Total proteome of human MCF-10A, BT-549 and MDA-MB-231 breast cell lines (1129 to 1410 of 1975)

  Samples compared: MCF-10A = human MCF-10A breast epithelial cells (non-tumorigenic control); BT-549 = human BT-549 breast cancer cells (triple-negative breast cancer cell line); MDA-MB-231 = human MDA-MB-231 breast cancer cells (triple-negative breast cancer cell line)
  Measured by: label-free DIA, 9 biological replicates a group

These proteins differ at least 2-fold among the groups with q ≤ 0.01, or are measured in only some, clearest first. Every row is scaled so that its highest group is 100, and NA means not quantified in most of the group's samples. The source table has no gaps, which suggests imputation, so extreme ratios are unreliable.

Symbol	Protein name	MCF-10A	BT-549	MDA-MB-231
SLC35F6	Solute carrier family 35 member F6	78	100	20
SLC25A12	Electrogenic aspartate/glutamate antiporter SLC25A12, mitochondrial	100	24	18
PARK7	Parkinson disease protein 7	76	100	49
CALU	Calumenin	46	100	72
TAGLN2	Transgelin-2	100	90	50
SH3GLB1	Endophilin-B1	41	83	100
RUVBL2	RuvB-like 2	88	100	50
TBL2	Transducin beta-like protein 2	45	100	41
WARS1	Tryptophan--tRNA ligase, cytoplasmic	43	100	47
GOLPH3	Golgi phosphoprotein 3	31	100	85
PARP4	Protein mono-ADP-ribosyltransferase PARP4	10	86	100
SMC2	Structural maintenance of chromosomes protein 2	36	62	100
RNH1	Ribonuclease inhibitor	97	50	100
IMP3	U3 small nucleolar ribonucleoprotein protein IMP3	100	29	14
PRDX6	Peroxiredoxin-6	100	47	64
PAFAH1B3	Platelet-activating factor acetylhydrolase IB subunit alpha1	37	100	99
H2BC12L	Histone H2B type F-S	100	43	41
MRPS25	Small ribosomal subunit protein mS25	100	11	15
METTL3	N(6)-adenosine-methyltransferase catalytic subunit METTL3	6	100	44
OCLN	Occludin	10	100	65
ROCK2	Rho-associated protein kinase 2	44	32	100
SMAP2	Stromal membrane-associated protein 2	4	100	52
MRPL24	Large ribosomal subunit protein uL24m	100	35	33
PYCR2	Pyrroline-5-carboxylate reductase 2	100	43	54
ERI1	3'-5' exoribonuclease 1	8	100	53
ZFP91	E3 ubiquitin-protein ligase ZFP91	29	25	100
AARS2	Alanine--tRNA ligase, mitochondrial	100	13	15
MRPS23	Small ribosomal subunit protein mS23	100	33	35
GARS1	Glycine--tRNA ligase	48	100	63
MACROH2A1	Core histone macro-H2A.1	100	43	60
ERO1A	ERO1-like protein alpha	100	44	60
CDC42EP1	Cdc42 effector protein 1	19	100	14
SYNCRIP	Heterogeneous nuclear ribonucleoprotein Q	100	93	44
CCNB1	G2/mitotic-specific cyclin-B1	28	96	100
BAG3	BAG family molecular chaperone regulator 3	42	100	98
CD81	CD81 antigen	31	100	79
TTYH3	Protein tweety homolog 3	10	100	27
ZYX	Zyxin	49	100	58
TIMM9	Mitochondrial import inner membrane translocase subunit Tim9	100	74	40
TOMM40	Mitochondrial import receptor subunit TOM40 homolog	100	45	46
PACSIN2	Protein kinase C and casein kinase substrate in neurons protein 2	39	41	100
GNG12	Guanine nucleotide-binding protein G(I)/G(S)/G(O) subunit gamma-12	62	100	40
MIX23	Protein MIX23	100	30	46
FAM50A	Protein FAM50A	14	100	66
PTDSS2	Phosphatidylserine synthase 2	21	100	66
STAT3	Signal transducer and activator of transcription 3	34	100	50
CLIC6	Chloride intracellular channel protein 6	10	16	100
RPS6KA3	Ribosomal protein S6 kinase alpha-3	49	25	100
GSTT2/GSTT2B	Glutathione S-transferase theta-2	100	16	34
MRPL9	Large ribosomal subunit protein bL9m	100	14	20
SGPL1	Sphingosine-1-phosphate lyase 1	99	100	32
ANKFY1	Rabankyrin-5	54	100	35
PATL1	Protein PAT1 homolog 1	19	95	100
SEC61A1	Protein transport protein Sec61 subunit alpha isoform 1	100	66	39
LANCL1	Glutathione S-transferase LANCL1	100	10	27
MAT2A	S-adenosylmethionine synthase isoform type-2	100	71	48
MRPS15	Small ribosomal subunit protein uS15m	100	28	27
KARS1	Lysine--tRNA ligase	100	82	46
C1QBP	Complement component 1 Q subcomponent-binding protein, mitochondrial	100	66	36
TMEM263	Transmembrane protein 263	10	23	100
GRHPR	Glyoxylate reductase/hydroxypyruvate reductase	53	100	36
C1orf174	UPF0688 protein C1orf174	69	100	20
LRP10	Low-density lipoprotein receptor-related protein 10	23	79	100
ALG5	Dolichyl-phosphate beta-glucosyltransferase	100	46	35
NFIX	Nuclear factor 1 X-type	49	100	12
GPRIN1	G protein-regulated inducer of neurite outgrowth 1	23	100	20
PRKCSH	Glucosidase 2 subunit beta	54	100	49
UBL4A	Ubiquitin-like protein 4A	33	100	69
DKC1	H/ACA ribonucleoprotein complex subunit DKC1	100	70	42
FAS	Tumor necrosis factor receptor superfamily member 6	100	41	15
LMAN1	Protein ERGIC-53	100	66	42
ZC3HAV1L	Zinc finger CCCH-type antiviral protein 1-like	17	84	100
LBR	Delta(14)-sterol reductase LBR	100	40	61
USP9X	Ubiquitin carboxyl-terminal hydrolase 9X	38	70	100
ATG9A	Autophagy-related protein 9A	7	100	5
GNL1	Guanine nucleotide-binding protein-like 1	43	100	34
OSMR	Oncostatin-M-specific receptor subunit beta	19	100	33
ALDH3A1	Aldehyde dehydrogenase, dimeric NADP-preferring	100	13	20
DLD	Dihydrolipoyl dehydrogenase, mitochondrial	100	48	51
MRPL1	Large ribosomal subunit protein uL1m	100	33	47
SDHA	Succinate dehydrogenase [ubiquinone] flavoprotein subunit, mitochondrial	100	55	49
IMPDH1	Inosine-5'-monophosphate dehydrogenase 1	100	18	27
PLPBP	Pyridoxal phosphate homeostasis protein	88	100	40
TJP1	Tight junction protein 1	100	37	66
FTO	Alpha-ketoglutarate-dependent dioxygenase FTO	61	100	12
SPC24	Kinetochore protein Spc24	7	9	100
MRPL13	Large ribosomal subunit protein uL13m	100	48	23
CHMP4B	Charged multivesicular body protein 4b	45	67	100
PPP1R10	Serine/threonine-protein phosphatase 1 regulatory subunit 10	22	14	100
PLXNA1	Plexin-A1	28	19	100
ZC2HC1A	Zinc finger C2HC domain-containing protein 1A	17	100	19
SCCPDH	Saccharopine dehydrogenase-like oxidoreductase	61	36	100
CYB5A	Cytochrome b5	100	3	57
SERINC1	Serine incorporator 1	16	100	54
CRYZ	Quinone oxidoreductase	100	92	41
GYG1	Glycogenin-1	26	100	29
TNFAIP8	Tumor necrosis factor alpha-induced protein 8	94	100	20
BCAP31	B-cell receptor-associated protein 31	66	100	50
CAD	Multifunctional protein CAD	100	50	84
GAPVD1	GTPase-activating protein and VPS9 domain-containing protein 1	35	89	100
TMEM30A	Cell cycle control protein 50A	30	88	100
LDHA	L-lactate dehydrogenase A chain	100	49	89
KCTD12	BTB/POZ domain-containing protein KCTD12	41	40	100
TXNDC12	Thioredoxin domain-containing protein 12	65	100	35
CEBPZ	CCAAT/enhancer-binding protein zeta	100	51	17
PPP2R2A	Serine/threonine-protein phosphatase 2A 55 kDa regulatory subunit B alpha isoform	68	100	40
MRPS5	Small ribosomal subunit protein uS5m	100	38	35
MOV10	Helicase MOV-10	100	81	35
GOT1	Aspartate aminotransferase, cytoplasmic	100	50	90
PLSCR1	Phospholipid scramblase 1	26	100	32
MGST3	Glutathione S-transferase 3, mitochondrial	100	17	31
MYH10	Myosin-10	77	100	48
PYCR1	Pyrroline-5-carboxylate reductase 1, mitochondrial	32	100	66
NUDCD1	NudC domain-containing protein 1	39	100	75
PRDX4	Peroxiredoxin-4	51	100	48
EHD4	EH domain-containing protein 4	56	43	100
ERGIC2	Endoplasmic reticulum-Golgi intermediate compartment protein 2	66	100	10
EFHD2	EF-hand domain-containing protein D2	56	42	100
LSM14B	Protein LSM14 homolog B	20	100	95
ATP1B3	Sodium/potassium-transporting ATPase subunit beta-3	100	79	40
NAV1	Neuron navigator 1	45	100	19
SERPINB6	Serpin B6	44	44	100
H3-7	Histone H3-7	100	43	39
SMN1	Survival motor neuron protein	13	100	61
ACOT7	Cytosolic acyl coenzyme A thioester hydrolase	100	45	72
TRMT10C	tRNA methyltransferase 10 homolog C	100	80	40
RPN2	Dolichyl-diphosphooligosaccharide--protein glycosyltransferase subunit 2	88	100	45
SUMF1	Formylglycine-generating enzyme	22	100	17
MLPH	Melanophilin	20	45	100
PRKRA	Interferon-inducible double-stranded RNA-dependent protein kinase activator A	100	29	35
RRP12	RRP12-like protein	100	70	46
ADPRS	ADP-ribosylhydrolase ARH3	31	50	100
CD46	Membrane cofactor protein	84	29	100
NPEPPS	Puromycin-sensitive aminopeptidase	61	49	100
IMP4	U3 small nucleolar ribonucleoprotein protein IMP4	100	41	8
QSOX2	Sulfhydryl oxidase 2	12	9	100
NT5DC1	5'-nucleotidase domain-containing protein 1	100	12	86
WDHD1	WD repeat and HMG-box DNA-binding protein 1	8	51	100
RFC2	Replication factor C subunit 2	32	74	100
TCOF1	Treacle protein	100	76	46
APOL2	Apolipoprotein L2	14	100	21
PUDP	Pseudouridine-5'-phosphatase	14	33	100
LMAN2	Vesicular integral-membrane protein VIP36	100	96	46
KCTD3	BTB/POZ domain-containing protein KCTD3	36	15	100
EDF1	Endothelial differentiation-related factor 1	33	58	100
MOGS	Mannosyl-oligosaccharide glucosidase	100	42	37
CLGN	Calmegin	17	22	100
S100A13	Protein S100-A13	100	42	67
OPA1	Dynamin-like GTPase OPA1, mitochondrial	100	46	50
NME7	Nucleoside diphosphate kinase homolog 7	24	14	100
HSP90B1	Endoplasmin	88	100	49
FIS1	Mitochondrial fission 1 protein	100	57	43
PELO	Protein pelota homolog	34	100	87
EZR	Ezrin	92	50	100
SRPK2	SRSF protein kinase 2	24	100	12
CRAT	Carnitine O-acetyltransferase	10	100	34
PFKL	ATP-dependent 6-phosphofructokinase, liver type	55	43	100
SRPK1	SRSF protein kinase 1	38	35	100
NCAM2	Neural cell adhesion molecule 2	24	100	20
SSH3	Protein phosphatase Slingshot homolog 3	100	13	24
ARL3	ADP-ribosylation factor-like protein 3	28	87	100
SEC11A	Signal peptidase complex catalytic subunit SEC11A	100	52	39
PRPSAP1	Phosphoribosyl pyrophosphate synthase-associated protein 1	28	26	100
FKBP8	Peptidyl-prolyl cis-trans isomerase FKBP8	24	100	62
HECTD1	E3 ubiquitin-protein ligase HECTD1	29	74	100
NOP9	Nucleolar protein 9	73	100	11
UQCC1	Ubiquinol-cytochrome c reductase complex assembly factor 1	100	79	33
PTGR1	Prostaglandin reductase 1	41	73	100
DAD1	Dolichyl-diphosphooligosaccharide--protein glycosyltransferase subunit DAD1	100	81	48
PTPN14	Tyrosine-protein phosphatase non-receptor type 14	50	13	100
KPNA1	Importin subunit alpha-5	44	100	54
C17orf75	Protein Njmu-R1	8	45	100
KIF5B	Kinesin-1 heavy chain	48	72	100
TIMMDC1	Complex I assembly factor TIMMDC1, mitochondrial	100	33	18
PURB	Transcriptional regulator protein Pur-beta	36	100	73
BOLA2	BolA-like protein 2	42	100	45
UBE2V1	Ubiquitin-conjugating enzyme E2 variant 1	46	100	87
KRI1	Protein KRI1 homolog	27	26	100
PTPRJ	Receptor-type tyrosine-protein phosphatase eta	30	18	100
CHMP5	Charged multivesicular body protein 5	26	99	100
HEBP1	Heme-binding protein 1	50	45	100
AK1	Adenylate kinase isoenzyme 1	75	44	100
GIPC1	PDZ domain-containing protein GIPC1	36	40	100
MRPS14	Small ribosomal subunit protein uS14m	100	16	18
RAB18	Ras-related protein Rab-18	43	96	100
SLC35A4	SLC35A4 upstream open reading frame protein	100	67	37
UBAP2	Ubiquitin-associated protein 2	36	100	74
DNAAF5	Dynein axonemal assembly factor 5	42	100	67
TRIP6	Thyroid receptor-interacting protein 6	48	100	40
CBL	E3 ubiquitin-protein ligase CBL	17	100	74
COX5B	Cytochrome c oxidase subunit 5B, mitochondrial	100	75	46
GATD3	Glutamine amidotransferase-like class 1 domain-containing protein 3, mitochondrial	100	44	36
EDC4	Enhancer of mRNA-decapping protein 4	41	100	49
SNU13	NHP2-like protein 1	100	77	48
CRYZL1	Quinone oxidoreductase-like protein 1	18	25	100
NUDT19	Acyl-coenzyme A diphosphatase NUDT19	100	25	21
MRI1	Methylthioribose-1-phosphate isomerase	55	100	22
GMPR	GMP reductase 1	42	20	100
ARMCX3	Armadillo repeat-containing X-linked protein 3	21	100	68
TPP2	Tripeptidyl-peptidase 2	49	100	41
RBM12B	RNA-binding protein 12B	12	100	81
CIP2A	Protein CIP2A	11	29	100
PNPO	Pyridoxine-5'-phosphate oxidase	98	24	100
HDGF	Hepatoma-derived growth factor	100	66	46
ACO1	Cytoplasmic aconitate hydratase	32	34	100
CLU	Clusterin	44	100	26
PPP6R1	Serine/threonine-protein phosphatase 6 regulatory subunit 1	24	93	100
TMED9	Transmembrane emp24 domain-containing protein 9	100	62	46
TCEAL4	Transcription elongation factor A protein-like 4	28	100	94
NCKAP1	Nck-associated protein 1	38	77	100
VRK1	Serine/threonine-protein kinase VRK1	8	37	100
WDR44	WD repeat-containing protein 44	19	44	100
RCN1	Reticulocalbin-1	49	100	75
TMEM192	Transmembrane protein 192	100	42	32
DAP3	Small ribosomal subunit protein mS29	100	31	31
CD59	CD59 glycoprotein	100	49	95
MPI	Mannose-6-phosphate isomerase	26	32	100
GSTK1	Glutathione S-transferase kappa 1	100	47	66
TCEA1	Transcription elongation factor A protein 1	46	100	54
MESD	LRP chaperone MESD	100	44	46
DOHH	Deoxyhypusine hydroxylase	15	100	69
SPECC1	Cytospin-B	19	100	48
CLASP2	CLIP-associating protein 2	42	26	100
BRD4	Bromodomain-containing protein 4	12	69	100
CHEK1	Serine/threonine-protein kinase Chk1	26	16	100
KMT2A	Histone-lysine N-methyltransferase 2A	31	22	100
CLPX	ATP-dependent clpX-like chaperone, mitochondrial	100	34	52
PSME3IP1	PSME3-interacting protein	12	96	100
PPIF	Peptidyl-prolyl cis-trans isomerase F, mitochondrial	100	47	48
EARS2	Nondiscriminating glutamyl-tRNA synthetase EARS2, mitochondrial	100	36	27
RASA1	Ras GTPase-activating protein 1	40	72	100
TIMM8A	Mitochondrial import inner membrane translocase subunit Tim8 A	32	100	23
GNL3	Guanine nucleotide-binding protein-like 3	100	81	46
UCHL3	Ubiquitin carboxyl-terminal hydrolase isozyme L3	67	42	100
TMED5	Transmembrane emp24 domain-containing protein 5	100	47	62
HEXIM1	Protein HEXIM1	45	34	100
UBA6	Ubiquitin-like modifier-activating enzyme 6	54	49	100
SEPHS1	Selenide, water dikinase 1	39	100	68
TXNDC9	Thioredoxin domain-containing protein 9	16	81	100
NT5C2	Cytosolic purine 5'-nucleotidase	34	81	100
MRPL21	Large ribosomal subunit protein bL21m	100	32	26
ADAM10	Disintegrin and metalloproteinase domain-containing protein 10	36	29	100
ABHD14B	Putative protein-lysine deacylase ABHD14B	93	48	100
PPP2R1B	Serine/threonine-protein phosphatase 2A 65 kDa regulatory subunit A beta isoform	14	100	75
EIF2B2	Translation initiation factor eIF2B subunit beta	67	33	100
EIF2B3	Translation initiation factor eIF2B subunit gamma	19	27	100
ILK	Scaffold protein ILK	49	51	100
CAB39	Calcium-binding protein 39	100	29	88
RRP1	Ribosomal RNA processing protein 1 homolog A	81	100	47
TMSB10	Thymosin beta-10	64	100	35
NAGK	N-acetyl-D-glucosamine kinase	34	100	72
FKBP1A	Peptidyl-prolyl cis-trans isomerase FKBP1A	44	73	100
TOLLIP	Toll-interacting protein	74	42	100
PREP	Prolyl endopeptidase	100	85	48
INTS3	Integrator complex subunit 3	100	17	9
ADI1	Acireductone dioxygenase	83	41	100
RIC8A	Chaperone Ric-8A	20	42	100
KIF13B	Kinesin-like protein KIF13B	25	100	82
H2AZ2	Histone H2A.V	100	52	44
LARP4	La-related protein 4	14	35	100
CNTNAP1	Contactin-associated protein 1	21	100	14
OGA	Protein O-GlcNAcase	22	100	44
GSDME	Gasdermin-E	37	18	100
ELP3	Elongator complex protein 3	5	100	48
PLAA	Phospholipase A-2-activating protein	49	100	49
MAP2K2	Dual specificity mitogen-activated protein kinase kinase 2	20	46	100
CSTB	Cystatin-B	47	100	58
SUPV3L1	ATP-dependent RNA helicase SUPV3L1, mitochondrial	100	62	32
TNFRSF10B	Tumor necrosis factor receptor superfamily member 10B	93	36	100
POFUT1	GDP-fucose protein O-fucosyltransferase 1	31	100	60
PVR	Poliovirus receptor	25	100	95
GLO1	Lactoylglutathione lyase	48	78	100
GMFB	Glia maturation factor beta	41	47	100
AGTRAP	Type-1 angiotensin II receptor-associated protein	41	100	18
PRKAA1	5'-AMP-activated protein kinase catalytic subunit alpha-1	47	21	100
TTLL12	Tubulin--tyrosine ligase-like protein 12	100	46	61
RRS1	Ribosome biogenesis regulatory protein homolog	71	100	41
RAD23A	UV excision repair protein RAD23 homolog A	61	39	100
SPTLC2	Serine palmitoyltransferase 2	100	21	82
CISD2	CDGSH iron-sulfur domain-containing protein 2	100	54	49
HAGH	Hydroxyacylglutathione hydrolase, mitochondrial	85	30	100
SLC25A22	Mitochondrial glutamate carrier 1	100	41	59